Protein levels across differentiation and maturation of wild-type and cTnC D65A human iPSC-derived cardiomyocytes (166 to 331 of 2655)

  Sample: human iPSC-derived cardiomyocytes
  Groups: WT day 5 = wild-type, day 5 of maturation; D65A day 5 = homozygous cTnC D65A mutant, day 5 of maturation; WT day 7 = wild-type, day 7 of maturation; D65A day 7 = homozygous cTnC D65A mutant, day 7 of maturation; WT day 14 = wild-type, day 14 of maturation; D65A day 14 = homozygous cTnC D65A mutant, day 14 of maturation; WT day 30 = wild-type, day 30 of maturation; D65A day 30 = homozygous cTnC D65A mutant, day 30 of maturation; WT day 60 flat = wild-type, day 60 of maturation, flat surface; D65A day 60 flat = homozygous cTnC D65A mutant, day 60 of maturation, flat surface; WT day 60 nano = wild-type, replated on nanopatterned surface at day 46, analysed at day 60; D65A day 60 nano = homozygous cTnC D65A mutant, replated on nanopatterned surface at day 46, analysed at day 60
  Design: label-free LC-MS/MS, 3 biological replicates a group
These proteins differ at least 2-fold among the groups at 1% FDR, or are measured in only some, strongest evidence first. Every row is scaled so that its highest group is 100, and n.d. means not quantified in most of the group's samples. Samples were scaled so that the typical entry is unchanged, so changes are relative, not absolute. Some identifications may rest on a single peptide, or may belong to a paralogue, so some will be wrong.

gene,WT day 5,D65A day 5,WT day 7,D65A day 7,WT day 14,D65A day 14,WT day 30,D65A day 30,WT day 60 flat,D65A day 60 flat,WT day 60 nano,D65A day 60 nano
ATP2A2,8,7,10,13,26,26,67,65,100,59,68,62
PMM1,6,3,5,7,17,15,35,37,50,100,34,56
EPPK1,9,4,26,48,100,68,55,23,27,39,61,43
PTGFRN,4,6,4,3,18,22,51,17,100,25,61,36
RTN4,3,3,4,4,6,12,100,70,72,27,71,79
TOM1L2,2,4,3,1,6,8,41,36,50,60,100,50
PTPRA,50,100,87,79,78,61,3,12,12,32,31,23
MBNL1,n.d.,n.d.,3,8,17,19,72,49,93,100,82,70
PRUNE1,7,7,6,7,24,34,75,83,100,68,41,53
IDH3B,8,4,6,12,34,39,52,34,100,36,74,51
SMC4,64,100,52,81,18,11,12,8,9,4,6,7
PTPRE,2,2,6,6,19,28,52,80,10,100,33,74
ANXA1,9,5,12,29,32,35,100,37,51,43,57,64
ASF1B,50,100,47,53,7,15,n.d.,2,n.d.,n.d.,5,n.d.
CAVIN1,<1,3,2,1,3,3,51,10,100,40,99,57
PLCXD3,3,3,2,5,4,9,22,61,89,100,16,82
MCM3,81,100,72,60,19,19,22,19,16,11,17,7
LGALS3BP,7,7,4,3,10,13,56,82,94,81,38,100
MFGE8,5,3,3,8,34,54,30,29,100,87,47,24
MLYCD,14,4,13,10,39,100,59,62,90,79,93,70
PRKCA,7,3,7,3,25,30,100,86,56,37,47,28
TAGLN,7,5,20,43,26,21,29,22,25,100,29,72
KIF2C,100,84,64,57,57,30,8,5,12,4,32,1
MYOM1,2,2,3,4,7,8,69,12,100,11,48,11
MIS18A,100,58,52,39,29,21,12,9,6,4,8,1
SCRN3,1,5,n.d.,<1,1,4,67,100,61,78,92,81
ACSL1,2,n.d.,<1,5,14,30,21,28,49,55,100,60
INPP4B,2,<1,1,n.d.,n.d.,8,50,25,89,35,100,45
SIAE,14,3,10,3,66,39,84,100,37,97,54,90
FRY,6,<1,7,7,5,44,15,22,74,100,46,47
MLIP,n.d.,<1,<1,n.d.,5,6,52,37,86,24,49,100
ZWINT,72,100,66,33,8,7,11,7,6,5,8,7
IDH3A,5,4,7,6,22,29,33,20,100,24,54,35
SH3BGR,n.d.,2,2,1,2,12,72,36,100,60,68,69
TNNI1,5,6,8,16,20,27,73,29,100,53,63,57
MKI67,96,100,25,26,11,6,4,2,9,3,9,2
AAK1,16,6,20,49,45,79,100,63,56,48,75,51
CASQ1,n.d.,n.d.,3,5,37,100,52,20,83,49,56,20
ANTXR2,n.d.,3,20,17,10,54,83,95,66,96,69,100
CFL2,5,5,5,11,9,17,100,42,84,24,37,59
FHL1,6,3,4,10,20,22,37,18,100,78,33,81
ACTN2,4,6,7,8,11,18,96,62,86,44,100,58
PYGB,5,6,6,9,14,18,62,40,100,56,45,62
SINHCAF,26,100,27,67,21,15,3,2,n.d.,n.d.,n.d.,3
LGALS1,7,4,9,4,8,11,11,22,30,100,41,100
CDK1,38,100,19,37,9,6,8,5,4,4,7,3
MAPRE3,6,4,13,8,17,55,76,100,50,49,74,70
ACO2,7,9,12,13,30,39,56,54,100,43,76,62
PRSS23,9,2,4,4,29,100,22,27,33,24,34,18
PAM,1,3,3,9,8,16,43,30,44,41,100,61
CACNB2,n.d.,n.d.,3,12,23,29,98,100,84,78,82,92
CDKN2AIPNL,100,49,96,44,14,7,6,11,2,5,13,6
FBLIM1,4,4,5,6,11,8,15,21,24,100,22,81
PROS1,n.d.,2,9,6,23,24,61,39,100,55,57,24
MSRA,4,3,8,9,10,12,90,64,100,54,62,62
HMCES,100,93,50,55,44,20,n.d.,3,n.d.,7,n.d.,10
SOD2,7,5,8,8,21,30,47,39,100,40,51,42
LMNA,7,5,7,11,17,17,73,49,100,86,85,89
PDE4D,16,2,15,36,40,22,84,84,94,96,58,100
EPS8,3,2,4,4,11,12,30,51,38,100,55,87
PLD1,n.d.,3,29,20,33,47,83,100,56,100,63,95
LMOD1,n.d.,n.d.,1,40,3,42,100,42,58,17,57,81
SMARCC1,72,100,74,86,36,26,11,14,10,10,11,8
TGM2,3,2,3,3,8,32,31,22,80,100,79,88
PCDHB6,n.d.,n.d.,<1,8,7,6,28,8,100,17,18,18
CCDC167,6,6,6,9,8,15,74,38,100,27,58,45
ALPL,49,37,100,38,10,14,2,2,4,2,7,4
SALL1,56,100,36,40,15,12,3,3,3,3,1,3
PDSS2,14,11,30,2,26,100,n.d.,41,49,91,54,34
HMGCS2,4,3,28,3,100,5,3,2,2,1,2,1
ZNF622,100,51,4,33,2,3,3,3,3,1,4,4
CRMP1,15,10,12,11,7,18,45,53,26,73,25,100
CACNA2D1,7,8,5,3,7,20,73,41,100,61,47,76
MYLK3,2,3,5,12,13,24,63,95,69,75,100,76
CYB5R1,5,9,13,8,27,28,53,34,100,43,60,80
ITGA9,4,4,10,5,17,30,18,31,19,100,47,92
FILIP1,2,7,11,31,14,30,95,61,100,61,50,64
CNN1,3,5,7,36,26,35,59,33,49,86,46,100
SLC25A12,7,5,7,8,20,28,43,44,71,100,69,56
SRSF9,53,100,37,62,41,15,6,4,3,5,n.d.,8
TNNC1,1,<1,2,2,6,6,58,15,100,11,34,29
EMILIN2,15,4,10,36,16,24,63,60,100,77,50,27
SPEG,6,n.d.,6,1,2,9,80,41,100,56,22,33
CRABP1,100,94,59,22,34,23,5,4,5,3,3,4
SORL1,69,72,91,100,39,42,2,6,36,11,24,11
GSTM2,4,10,4,11,11,19,44,55,100,74,44,65
MCM4,81,100,58,55,20,20,16,14,16,11,17,14
NCAPG,100,62,72,45,28,15,7,11,2,11,11,8
ACSS2,5,9,9,6,23,44,53,93,75,88,54,100
EXOSC4,97,100,55,77,57,11,20,18,25,74,2,3
ARID3B,54,100,62,45,50,28,4,<1,n.d.,n.d.,8,7
HADHA,9,6,11,10,25,39,54,61,100,57,85,60
ATP6V1B2,2,2,2,2,4,4,89,8,100,16,34,13
GSN,7,7,5,6,15,15,56,38,100,34,55,57
TMOD3,12,100,9,51,17,6,1,1,3,7,4,8
EPCAM,89,67,75,79,100,16,4,3,10,5,n.d.,n.d.
ALDH9A1,2,2,9,7,11,18,76,33,100,20,86,41
VCAM1,4,1,8,10,18,52,43,100,22,44,32,57
ATP1A2,4,3,2,4,11,20,100,67,31,9,42,36
STK39,11,9,8,5,21,36,93,77,96,51,58,100
GPX4,4,n.d.,20,20,45,29,49,30,100,70,53,52
ZNF423,53,100,30,15,8,8,3,1,n.d.,8,5,n.d.
OGDHL,11,2,5,7,46,43,76,84,92,79,100,70
NCAPD3,100,65,49,42,23,40,6,13,4,7,3,4
MOV10,95,56,100,58,74,56,10,5,5,8,6,6
NT5DC1,82,62,100,62,45,26,15,21,7,10,15,13
KNTC1,28,100,21,37,19,15,3,6,18,1,34,5
RNH1,9,14,13,16,27,36,82,80,100,80,78,85
DDX55,87,65,100,56,20,36,1,22,9,16,4,3
CAB39L,8,4,12,16,26,43,65,96,90,99,72,100
FADS2,100,72,53,91,6,3,6,2,5,4,10,10
HSDL2,8,9,8,16,41,39,57,53,100,78,54,82
APOL2,<1,n.d.,5,<1,1,3,30,32,20,27,100,61
CTSB,8,9,18,22,32,51,71,88,81,100,89,96
PDLIM5,3,5,6,11,9,14,42,32,100,31,49,70
PDK1,10,9,30,52,81,93,71,70,100,64,53,30
MTUS1,1,7,13,4,3,5,79,65,100,44,38,62
CLU,2,n.d.,2,n.d.,28,14,12,10,100,30,15,5
GMPR,5,4,19,14,21,76,52,76,46,77,100,98
BAIAP2L1,59,32,100,50,99,47,10,n.d.,n.d.,4,25,n.d.
PRKAB2,8,8,5,9,21,21,98,55,100,73,65,72
DDX10,62,100,65,53,46,58,4,10,n.d.,7,10,5
HSPA4L,3,3,10,9,25,45,97,88,84,64,100,87
CYB5R3,10,13,17,17,34,44,56,46,100,81,95,92
CRIP2,2,5,5,5,10,16,100,35,98,18,26,86
LIMCH1,12,2,59,10,41,51,10,30,27,49,41,100
BAG3,14,5,14,12,29,32,100,56,71,39,97,96
IDI1,100,63,62,62,33,20,11,12,8,19,30,23
CAMK2D,9,6,15,11,30,25,100,66,80,55,58,74
UEVLD,8,25,3,7,19,45,49,43,55,33,88,100
LPL,7,9,3,12,4,9,9,13,81,100,12,24
PLCB3,88,100,99,75,48,30,6,12,5,27,14,25
LAMA1,17,15,17,28,80,51,100,9,46,9,31,<1
SYNM,1,5,3,4,5,12,58,23,49,14,100,51
HASPIN,81,61,100,48,31,7,11,14,8,10,10,2
HRC,3,2,6,5,15,8,51,60,100,26,28,55
SPHKAP,8,5,11,7,12,18,65,100,60,69,41,64
DPYSL3,13,9,16,14,26,40,100,65,50,51,78,61
SLC25A20,2,13,9,53,85,60,61,54,100,44,85,62
ACAD8,22,4,18,17,32,47,58,58,100,68,70,73
PRKAR1A,7,13,12,25,18,29,100,74,76,52,73,79
IVD,12,6,11,8,25,29,59,39,100,42,58,54
UBXN4,46,100,61,1,39,10,28,7,7,27,30,65
PDE3A,15,4,31,15,31,54,60,58,100,84,78,86
GPD1,5,n.d.,32,3,31,37,41,34,92,100,36,98
CS,10,8,13,14,27,54,41,57,100,51,71,60
ZMYM2,67,100,34,73,18,21,2,8,2,3,9,4
ATP5F1A,13,6,12,13,34,42,51,54,100,83,66,55
CIT,13,100,25,48,12,6,3,3,2,5,4,9
CLPTM1,2,12,5,22,4,9,78,100,62,76,20,62
DES,n.d.,5,2,53,8,15,20,40,48,78,47,100
TXLNB,8,3,3,n.d.,6,17,100,62,77,94,64,71
ACAT1,11,9,12,7,24,24,55,44,100,79,89,63
GSTCD,49,100,70,80,16,85,21,31,2,9,28,18
KCNN2,55,93,n.d.,85,3,55,n.d.,n.d.,n.d.,n.d.,n.d.,100
FHOD3,10,2,4,5,15,21,71,39,100,31,63,44
SLC25A11,10,8,14,14,34,48,44,60,76,100,64,61
RAB3B,71,100,73,88,40,54,7,5,<1,7,5,10
ATP5PB,7,5,11,11,21,38,39,53,65,53,100,74
DPP8,1,6,5,2,17,11,100,72,74,76,33,50
AIG1,3,2,10,6,12,34,17,45,20,100,63,45
PRKAG1,19,13,21,20,28,63,100,85,98,61,70,52
SLC25A4,11,9,14,15,28,52,51,51,100,89,95,77
NDRG1,3,2,4,7,100,28,17,1,3,3,<1,1
PRIM1,79,57,58,55,32,n.d.,100,4,4,4,n.d.,75
ITGA1,4,4,12,4,31,14,20,31,12,100,28,68